Protein cargo of uterine extracellular vesicles from pregnant and cyclic mares, days 10 to 13 after ovulation

Uterine fluid was collected by lavage from mares (Equus caballus) on days 10, 11, 12 and 13 of pregnancy, and from non-pregnant cyclic mares on days 10 and 13 after ovulation. Extracellular vesicles were isolated from the fluid by centrifugation, filtration, size-exclusion chromatography and ultracentrifugation, and their proteins were measured by label-free mass spectrometry. This period covers maternal recognition of pregnancy, when the mobile equine conceptus must signal its presence to keep the corpus luteum alive. Unlike in ruminants, pigs or humans, the signal responsible in the horse remains unknown.

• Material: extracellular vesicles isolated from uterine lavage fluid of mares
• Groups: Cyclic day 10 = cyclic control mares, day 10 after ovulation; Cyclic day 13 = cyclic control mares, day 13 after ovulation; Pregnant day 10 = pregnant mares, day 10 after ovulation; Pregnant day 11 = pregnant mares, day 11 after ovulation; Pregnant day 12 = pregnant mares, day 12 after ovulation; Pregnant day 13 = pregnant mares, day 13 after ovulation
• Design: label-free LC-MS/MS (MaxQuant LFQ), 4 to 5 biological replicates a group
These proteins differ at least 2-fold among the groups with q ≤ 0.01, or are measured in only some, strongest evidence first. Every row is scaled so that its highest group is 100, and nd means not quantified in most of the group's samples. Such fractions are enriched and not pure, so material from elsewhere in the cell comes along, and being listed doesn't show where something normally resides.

id,protein,Cyclic day 10,Cyclic day 13,Pregnant day 10,Pregnant day 11,Pregnant day 12,Pregnant day 13
RBP4,Retinol-binding protein 4,<1,100,3,24,39,89
XP_023501680.1,protocadherin-16,3,100,nd,11,15,45
XP_023507538.1,protein disulfide-isomerase,8,100,50,76,77,73
XP_023492802.1,copine-2 isoform X1,12,13,7,35,60,100
NP_001099004.2,"beta-1,3-galactosyl-O-glycosyl-glycoprotein beta-1,6-N-acetylglucosaminyltransferase",6,100,19,55,44,69
XP_001491874.2,sialidase-1,22,100,51,56,73,92

Retinol-binding protein 4 and protocadherin-16 are highest in cyclic day-13 vesicles and also rise toward day 13 of pregnancy. This points to a day-of-cycle effect shared by both states rather than one specific to pregnancy. Copine-2 is unusual in climbing steadily through pregnancy to peak on day 13, while staying low in cyclic mares.